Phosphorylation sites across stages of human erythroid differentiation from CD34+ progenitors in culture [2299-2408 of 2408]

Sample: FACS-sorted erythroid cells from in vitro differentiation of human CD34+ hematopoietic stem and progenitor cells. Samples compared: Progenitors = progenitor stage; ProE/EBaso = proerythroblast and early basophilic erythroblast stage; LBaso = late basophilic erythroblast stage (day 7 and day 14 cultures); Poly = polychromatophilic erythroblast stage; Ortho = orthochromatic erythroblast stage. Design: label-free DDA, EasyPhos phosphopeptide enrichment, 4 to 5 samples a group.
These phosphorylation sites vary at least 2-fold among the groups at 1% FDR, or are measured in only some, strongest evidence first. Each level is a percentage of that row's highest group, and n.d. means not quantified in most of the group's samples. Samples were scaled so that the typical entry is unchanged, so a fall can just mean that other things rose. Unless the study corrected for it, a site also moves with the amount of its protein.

  Myotubularin (MTM1 S588) [Q13496]; Progenitors = 100, ProE/EBaso = 49, LBaso = n.d., Poly = n.d., Ortho = n.d.
  Histone H1.0 (H1-0 S5) [P07305]; Progenitors = n.d., ProE/EBaso = n.d., LBaso = n.d., Poly = 53, Ortho = 100
  Tyrosine-protein phosphatase non-receptor type 12 (PTPN12 S603 and/or S606) [Q05209]; Progenitors = 100, ProE/EBaso = 53, LBaso = 47, Poly = 53, Ortho = n.d.
  Lysosomal-associated transmembrane protein 5 (LAPTM5 S244) [Q13571]; Progenitors = 100, ProE/EBaso = 90, LBaso = 43, Poly = n.d., Ortho = n.d.
  KN motif and ankyrin repeat domain-containing protein 1 (KANK1 S325) [Q14678]; Progenitors = 100, ProE/EBaso = 65, LBaso = n.d., Poly = n.d., Ortho = n.d.
  Fibroblast growth factor receptor 3 (FGFR3 S444 and/or S445) [P22607]; Progenitors = 33, ProE/EBaso = 100, LBaso = 67, Poly = 63, Ortho = n.d.
  ATP-binding cassette sub-family C member 4 (ABCC4 S676) [O15439]; Progenitors = n.d., ProE/EBaso = n.d., LBaso = n.d., Poly = 47, Ortho = 100
  SH3 domain-containing kinase-binding protein 1 (SH3KBP1 S183) [Q96B97]; Progenitors = 100, ProE/EBaso = 32, LBaso = 33, Poly = n.d., Ortho = n.d.
  Neutral amino acid transporter A (SLC1A4 S507) [P43007]; Progenitors = 44, ProE/EBaso = n.d., LBaso = 64, Poly = n.d., Ortho = 100
  Histone deacetylase 7 (HDAC7 S405) [Q8WUI4]; Progenitors = 100, ProE/EBaso = 43, LBaso = 48, Poly = n.d., Ortho = n.d.
  Transcriptional regulator ATRX (ATRX S34) [P46100]; Progenitors = 63, ProE/EBaso = 63, LBaso = 100, Poly = 42, Ortho = n.d.
  Smoothelin (SMTN S251) [P53814]; Progenitors = 53, ProE/EBaso = 73, LBaso = 100, Poly = 81, Ortho = n.d.
  DnaJ homolog subfamily A member 4 (DNAJA4 S79) [Q8WW22]; Progenitors = n.d., ProE/EBaso = 62, LBaso = 76, Poly = 100, Ortho = n.d.
  Coiled-coil domain-containing protein 86 (CCDC86 S160) [Q9H6F5]; Progenitors = 100, ProE/EBaso = 68, LBaso = 50, Poly = n.d., Ortho = n.d.
  Endothelin-converting enzyme 1 (ECE1 S34) [P42892]; Progenitors = 58, ProE/EBaso = 100, LBaso = 45, Poly = 44, Ortho = n.d.
  Band 3 anion transport protein (SLC4A1 S193) [P02730]; Progenitors = n.d., ProE/EBaso = n.d., LBaso = 42, Poly = 100, Ortho = 63
  28 kDa heat- and acid-stable phosphoprotein (PDAP1 S178) [Q13442]; Progenitors = n.d., ProE/EBaso = n.d., LBaso = n.d., Poly = 44, Ortho = 100
  Hydroxymethylglutaryl-CoA synthase, cytoplasmic (HMGCS1 T476) [Q01581]; Progenitors = 65, ProE/EBaso = 95, LBaso = 100, Poly = 40, Ortho = n.d.
  Myocardin-related transcription factor B (MRTFB S543) [Q9ULH7]; Progenitors = 96, ProE/EBaso = 100, LBaso = 41, Poly = n.d., Ortho = n.d.
  Mast/stem cell growth factor receptor Kit (KIT S943) [P10721]; Progenitors = 57, ProE/EBaso = 100, LBaso = 33, Poly = n.d., Ortho = n.d.
  SLAIN motif-containing protein 2 (SLAIN2 S315) [Q9P270]; Progenitors = 100, ProE/EBaso = 59, LBaso = n.d., Poly = n.d., Ortho = n.d.
  ATP-dependent RNA helicase DDX42 (DDX42 S104) [Q86XP3]; Progenitors = n.d., ProE/EBaso = n.d., LBaso = 100, Poly = 42, Ortho = n.d.
  Centromere protein C (CENPC S155) [Q03188]; Progenitors = n.d., ProE/EBaso = 76, LBaso = 52, Poly = 100, Ortho = n.d.
  Zinc finger CCCH domain-containing protein 4 (ZC3H4 S1108) [Q9UPT8]; Progenitors = 50, ProE/EBaso = 100, LBaso = 54, Poly = 70, Ortho = n.d.
  Protein phosphatase 1 regulatory subunit 12A (PPP1R12A S409) [O14974]; Progenitors = 100, ProE/EBaso = 43, LBaso = 64, Poly = 41, Ortho = n.d.
  Importin-5 (IPO5 S827) [O00410]; Progenitors = 100, ProE/EBaso = 88, LBaso = 72, Poly = 47, Ortho = n.d.
  Zinc finger MYM-type protein 3 (ZMYM3 S172) [Q14202]; Progenitors = 100, ProE/EBaso = 73, LBaso = 49, Poly = 55, Ortho = n.d.
  SR-related and CTD-associated factor 4 (SCAF4 S656) [O95104]; Progenitors = 100, ProE/EBaso = 81, LBaso = 66, Poly = n.d., Ortho = n.d.
  Serine/arginine repetitive matrix protein 2 (SRRM2 S890) [Q9UQ35]; Progenitors = 79, ProE/EBaso = 41, LBaso = 100, Poly = 58, Ortho = n.d.
  Thioredoxin-like protein 1 (TXNL1 S9) [O43396]; Progenitors = n.d., ProE/EBaso = n.d., LBaso = n.d., Poly = 61, Ortho = 100
  Aspartyl aminopeptidase (DNPEP S5) [Q9ULA0]; Progenitors = 51, ProE/EBaso = n.d., LBaso = 57, Poly = 59, Ortho = 100
  Large neutral amino acids transporter small subunit 3 (SLC43A1 S272) [O75387]; Progenitors = n.d., ProE/EBaso = n.d., LBaso = n.d., Poly = 75, Ortho = 100
  Striatin-4 (STRN4 S276) [Q9NRL3]; Progenitors = n.d., ProE/EBaso = 52, LBaso = 70, Poly = 100, Ortho = n.d.
  Serine/arginine repetitive matrix protein 2 (SRRM2 T885) [Q9UQ35]; Progenitors = 73, ProE/EBaso = 100, LBaso = 83, Poly = 56, Ortho = n.d.
  Nuclear receptor corepressor 1 (NCOR1 S158) [O75376]; Progenitors = 100, ProE/EBaso = 91, LBaso = 68, Poly = 55, Ortho = n.d.
  G2 and S phase-expressed protein 1 (GTSE1 S611) [Q9NYZ3]; Progenitors = n.d., ProE/EBaso = 52, LBaso = 90, Poly = 100, Ortho = n.d.
  F-box only protein 42 (FBXO42 S365) [Q6P3S6]; Progenitors = 100, ProE/EBaso = 58, LBaso = n.d., Poly = n.d., Ortho = n.d.
  PR domain zinc finger protein 2 (PRDM2 S1265) [Q13029]; Progenitors = n.d., ProE/EBaso = 100, LBaso = 76, Poly = 71, Ortho = 55
  Ankyrin-1 (ANK1 S1674) [P16157]; Progenitors = n.d., ProE/EBaso = 68, LBaso = 95, Poly = 100, Ortho = n.d.
  CLK4-associating serine/arginine rich protein (CLASRP S331) [Q8N2M8]; Progenitors = n.d., ProE/EBaso = 100, LBaso = 81, Poly = 79, Ortho = 57
  Zinc finger protein 318 (ZNF318 S69 and/or S71) [Q5VUA4]; Progenitors = 68, ProE/EBaso = 100, LBaso = 88, Poly = 74, Ortho = n.d.
  Retinoblastoma-binding protein 5 (RBBP5 S350) [Q15291]; Progenitors = 100, ProE/EBaso = 94, LBaso = 99, Poly = n.d., Ortho = 63
  Golgi-specific brefeldin A-resistance guanine nucleotide exchange factor 1 (GBF1 S314) [Q92538]; Progenitors = n.d., ProE/EBaso = 64, LBaso = n.d., Poly = n.d., Ortho = 100
  Pre-mRNA-splicing factor CWC25 homolog (CWC25 S316) [Q9NXE8]; Progenitors = 100, ProE/EBaso = 85, LBaso = 64, Poly = 59, Ortho = n.d.
  Myocardin-related transcription factor B (MRTFB S863) [Q9ULH7]; Progenitors = 67, ProE/EBaso = 88, LBaso = 84, Poly = 100, Ortho = n.d.
  Tight junction protein 2 (TJP2 T925) [Q9UDY2]; Progenitors = n.d., ProE/EBaso = 92, LBaso = 86, Poly = 100, Ortho = 60
  ATP-dependent RNA helicase DDX54 (DDX54 S75) [Q8TDD1]; Progenitors = 98, ProE/EBaso = 100, LBaso = 84, Poly = 67, Ortho = n.d.
  Glucocorticoid-induced transcript 1 protein (GLCCI1 S398) [Q86VQ1]; Progenitors = 100, ProE/EBaso = 69, LBaso = n.d., Poly = n.d., Ortho = n.d.
  Serine/threonine-protein kinase Chk1 (CHEK1 S296) [O14757]; Progenitors = n.d., ProE/EBaso = 100, LBaso = 90, Poly = 81, Ortho = 68
  Extended synaptotagmin-2 (ESYT2 T701) [A0FGR8]; Progenitors = n.d., ProE/EBaso = n.d., LBaso = n.d., Poly = 64, Ortho = 100
  Retinoblastoma-associated protein (RB1 S780) [P06400]; Progenitors = 66, ProE/EBaso = 100, LBaso = 93, Poly = 93, Ortho = n.d.
  Syntenin-1 (SDCBP Y46) [O00560]; Progenitors = 100, ProE/EBaso = 78, LBaso = n.d., Poly = n.d., Ortho = n.d.
  Ataxin-2-like protein (ATXN2L S391) [Q8WWM7]; Progenitors = 65, ProE/EBaso = n.d., LBaso = 87, Poly = 100, Ortho = n.d.
  Cytoplasmic polyadenylation element-binding protein 4 (CPEB4 S99) [Q17RY0]; Progenitors = n.d., ProE/EBaso = n.d., LBaso = n.d., Poly = 71, Ortho = 100
  Pericentriolar material 1 protein (PCM1 S1765 and/or S1768) [Q15154]; Progenitors = n.d., ProE/EBaso = 100, LBaso = 73, Poly = n.d., Ortho = n.d.
  Claspin (CLSPN S83) [Q9HAW4]; Progenitors = 74, ProE/EBaso = 91, LBaso = 84, Poly = 100, Ortho = n.d.
  Serine/threonine-protein phosphatase 2A 56 kDa regulatory subunit delta isoform (PPP2R5D S89) [Q14738]; Progenitors = 100, ProE/EBaso = 81, LBaso = n.d., Poly = 90, Ortho = n.d.
  Histone acetyltransferase KAT7 (KAT7 T88) [O95251]; Progenitors = 75, ProE/EBaso = 77, LBaso = 100, Poly = 87, Ortho = n.d.
  Mediator of RNA polymerase II transcription subunit 1 (MED1 T1032) [Q15648]; Progenitors = 100, ProE/EBaso = n.d., LBaso = 75, Poly = n.d., Ortho = 81
  Cohesin subunit SA-1 (STAG1 S1062) [Q8WVM7]; Progenitors = n.d., ProE/EBaso = n.d., LBaso = n.d., Poly = 84, Ortho = 100
  Rho GTPase-activating protein 11A (ARHGAP11A S585) [Q6P4F7]; Progenitors = 83, ProE/EBaso = 100, LBaso = 78, Poly = 98, Ortho = n.d.
  PAN2-PAN3 deadenylation complex catalytic subunit PAN2 (PAN2 S1189) [Q504Q3]; Progenitors = n.d., ProE/EBaso = 85, LBaso = 82, Poly = 75, Ortho = 100
  AT-rich interactive domain-containing protein 1A (ARID1A S604) [O14497]; Progenitors = 100, ProE/EBaso = n.d., LBaso = n.d., Poly = n.d., Ortho = 81
  Retinoblastoma-associated protein (RB1 S612) [P06400]; Progenitors = 88, ProE/EBaso = 80, LBaso = 88, Poly = 100, Ortho = n.d.
  Nectin-1 (NECTIN1 S508) [Q15223]; Progenitors = 100, ProE/EBaso = 82, LBaso = n.d., Poly = n.d., Ortho = n.d.
  PIN2/TERF1-interacting telomerase inhibitor 1 (PINX1 S163) [Q96BK5]; Progenitors = n.d., ProE/EBaso = 83, LBaso = 88, Poly = 100, Ortho = n.d.
  BCL2/adenovirus E1B 19 kDa protein-interacting protein 3 (BNIP3 S66) [Q12983]; Progenitors = n.d., ProE/EBaso = n.d., LBaso = 93, Poly = 100, Ortho = n.d.
  Ras-related protein Rab-44 (RAB44 S509) [Q7Z6P3]; Progenitors = 100, ProE/EBaso = n.d., LBaso = n.d., Poly = n.d., Ortho = n.d.
  Ankyrin repeat domain-containing protein SOWAHC (SOWAHC S213) [Q53LP3]; Progenitors = 100, ProE/EBaso = n.d., LBaso = n.d., Poly = n.d., Ortho = n.d.
  Atos homolog protein B (ATOSB S254 and/or S255) [Q7L5A3]; Progenitors = n.d., ProE/EBaso = n.d., LBaso = n.d., Poly = n.d., Ortho = 100
  Lymphocyte-specific protein 1 (LSP1 S193) [P33241]; Progenitors = 100, ProE/EBaso = n.d., LBaso = n.d., Poly = n.d., Ortho = n.d.
  Phosphatidate phosphatase LPIN2 (LPIN2 S303) [Q92539]; Progenitors = n.d., ProE/EBaso = n.d., LBaso = n.d., Poly = n.d., Ortho = 100
  Transcription factor SOX-6 (SOX6 T433) [P35712]; Progenitors = n.d., ProE/EBaso = n.d., LBaso = n.d., Poly = n.d., Ortho = 100
  Neuroblast differentiation-associated protein AHNAK (AHNAK S5763) [Q09666]; Progenitors = 100, ProE/EBaso = n.d., LBaso = n.d., Poly = n.d., Ortho = n.d.
  TP53-binding protein 1 (TP53BP1 S1317) [Q12888]; Progenitors = 100, ProE/EBaso = n.d., LBaso = n.d., Poly = n.d., Ortho = n.d.
  Neuroblast differentiation-associated protein AHNAK (AHNAK S5752) [Q09666]; Progenitors = 100, ProE/EBaso = n.d., LBaso = n.d., Poly = n.d., Ortho = n.d.
  SAM domain-containing protein SAMSN-1 (SAMSN1 S90) [Q9NSI8]; Progenitors = 100, ProE/EBaso = n.d., LBaso = n.d., Poly = n.d., Ortho = n.d.
  CapZ-interacting protein (RCSD1 S284) [Q6JBY9]; Progenitors = 100, ProE/EBaso = n.d., LBaso = n.d., Poly = n.d., Ortho = n.d.
  Zinc finger protein Helios (IKZF2 S79) [Q9UKS7]; Progenitors = 100, ProE/EBaso = n.d., LBaso = n.d., Poly = n.d., Ortho = n.d.
  Ectonucleotide pyrophosphatase/phosphodiesterase family member 3 (ENPP3 T205) [O14638]; Progenitors = 100, ProE/EBaso = n.d., LBaso = n.d., Poly = n.d., Ortho = n.d.
  Rho GTPase-activating protein 30 (ARHGAP30 S327) [Q7Z6I6]; Progenitors = 100, ProE/EBaso = n.d., LBaso = n.d., Poly = n.d., Ortho = n.d.
  Dedicator of cytokinesis protein 10 (DOCK10 S1295) [Q96BY6]; Progenitors = 100, ProE/EBaso = n.d., LBaso = n.d., Poly = n.d., Ortho = n.d.
  Dedicator of cytokinesis protein 10 (DOCK10 S1292) [Q96BY6]; Progenitors = 100, ProE/EBaso = n.d., LBaso = n.d., Poly = n.d., Ortho = n.d.
  Transmembrane protein C16orf54 (C16orf54 T116) [Q6UWD8]; Progenitors = 100, ProE/EBaso = n.d., LBaso = n.d., Poly = n.d., Ortho = n.d.
  Regulator of G-protein signaling 14 (RGS14 S291) [O43566]; Progenitors = 100, ProE/EBaso = n.d., LBaso = n.d., Poly = n.d., Ortho = n.d.
  Phosphatidylinositol 3,4,5-trisphosphate 5-phosphatase 1 (INPP5D Y1022) [Q92835]; Progenitors = 100, ProE/EBaso = n.d., LBaso = n.d., Poly = n.d., Ortho = n.d.
  Megakaryocyte-associated tyrosine-protein kinase (MATK S501) [P42679]; Progenitors = 100, ProE/EBaso = n.d., LBaso = n.d., Poly = n.d., Ortho = n.d.
  Lymphocyte-specific protein 1 (LSP1 S204) [P33241]; Progenitors = 100, ProE/EBaso = n.d., LBaso = n.d., Poly = n.d., Ortho = n.d.
  Hematopoietic progenitor cell antigen CD34 (CD34 S346) [P28906]; Progenitors = 100, ProE/EBaso = n.d., LBaso = n.d., Poly = n.d., Ortho = n.d.
  Regulator of hemoglobinization and erythroid cell expansion protein (RHEX S128) [Q6ZWK4]; Progenitors = 100, ProE/EBaso = n.d., LBaso = n.d., Poly = n.d., Ortho = n.d.
  Formin-like protein 1 (FMNL1 S624) [O95466]; Progenitors = 100, ProE/EBaso = n.d., LBaso = n.d., Poly = n.d., Ortho = n.d.
  Rho GTPase-activating protein 30 (ARHGAP30 S384) [Q7Z6I6]; Progenitors = 100, ProE/EBaso = n.d., LBaso = n.d., Poly = n.d., Ortho = n.d.
  Transcriptional adapter 3 (TADA3 S280) [O75528]; Progenitors = n.d., ProE/EBaso = n.d., LBaso = 100, Poly = n.d., Ortho = n.d.
  Zyxin (ZYX S344) [Q15942]; Progenitors = 100, ProE/EBaso = n.d., LBaso = n.d., Poly = n.d., Ortho = n.d.
  Dedicator of cytokinesis protein 2 (DOCK2 S1731) [Q92608]; Progenitors = 100, ProE/EBaso = n.d., LBaso = n.d., Poly = n.d., Ortho = n.d.
  FH2 domain-containing protein 1 (FHDC1 S561) [Q9C0D6]; Progenitors = n.d., ProE/EBaso = n.d., LBaso = n.d., Poly = n.d., Ortho = 100
  CapZ-interacting protein (RCSD1 S116) [Q6JBY9]; Progenitors = 100, ProE/EBaso = n.d., LBaso = n.d., Poly = n.d., Ortho = n.d.
  Zyxin (ZYX S259) [Q15942]; Progenitors = 100, ProE/EBaso = n.d., LBaso = n.d., Poly = n.d., Ortho = n.d.
  Eukaryotic translation initiation factor 2-alpha kinase 1 (EIF2AK1 S275) [Q9BQI3]; Progenitors = n.d., ProE/EBaso = n.d., LBaso = n.d., Poly = n.d., Ortho = 100
  Ras-related protein Rab-44 (RAB44 S115) [Q7Z6P3]; Progenitors = 100, ProE/EBaso = n.d., LBaso = n.d., Poly = n.d., Ortho = n.d.
  Tensin-1 (TNS1 S1609) [Q9HBL0]; Progenitors = n.d., ProE/EBaso = n.d., LBaso = n.d., Poly = n.d., Ortho = 100
  Interferon-induced transmembrane protein 3 (IFITM3 Y20) [Q01628]; Progenitors = 100, ProE/EBaso = n.d., LBaso = n.d., Poly = n.d., Ortho = n.d.
  CapZ-interacting protein (RCSD1 S268) [Q6JBY9]; Progenitors = 100, ProE/EBaso = n.d., LBaso = n.d., Poly = n.d., Ortho = n.d.
  Lymphocyte-specific protein 1 (LSP1 S189) [P33241]; Progenitors = 100, ProE/EBaso = n.d., LBaso = n.d., Poly = n.d., Ortho = n.d.
  Phosphatidate phosphatase LPIN2 (LPIN2 S125) [Q92539]; Progenitors = n.d., ProE/EBaso = n.d., LBaso = n.d., Poly = n.d., Ortho = 100
  Tripartite motif-containing protein 16 (TRIM16 S60) [O95361]; Progenitors = 100, ProE/EBaso = n.d., LBaso = n.d., Poly = n.d., Ortho = n.d.
  Neuroblast differentiation-associated protein AHNAK (AHNAK S5739) [Q09666]; Progenitors = 100, ProE/EBaso = n.d., LBaso = n.d., Poly = n.d., Ortho = n.d.
  Regulator of G-protein signaling 14 (RGS14 S288) [O43566]; Progenitors = 100, ProE/EBaso = n.d., LBaso = n.d., Poly = n.d., Ortho = n.d.
  Bridging integrator 2 (BIN2 S273) [Q9UBW5]; Progenitors = 100, ProE/EBaso = n.d., LBaso = n.d., Poly = n.d., Ortho = n.d.
  CapZ-interacting protein (RCSD1 S216) [Q6JBY9]; Progenitors = 100, ProE/EBaso = n.d., LBaso = n.d., Poly = n.d., Ortho = n.d.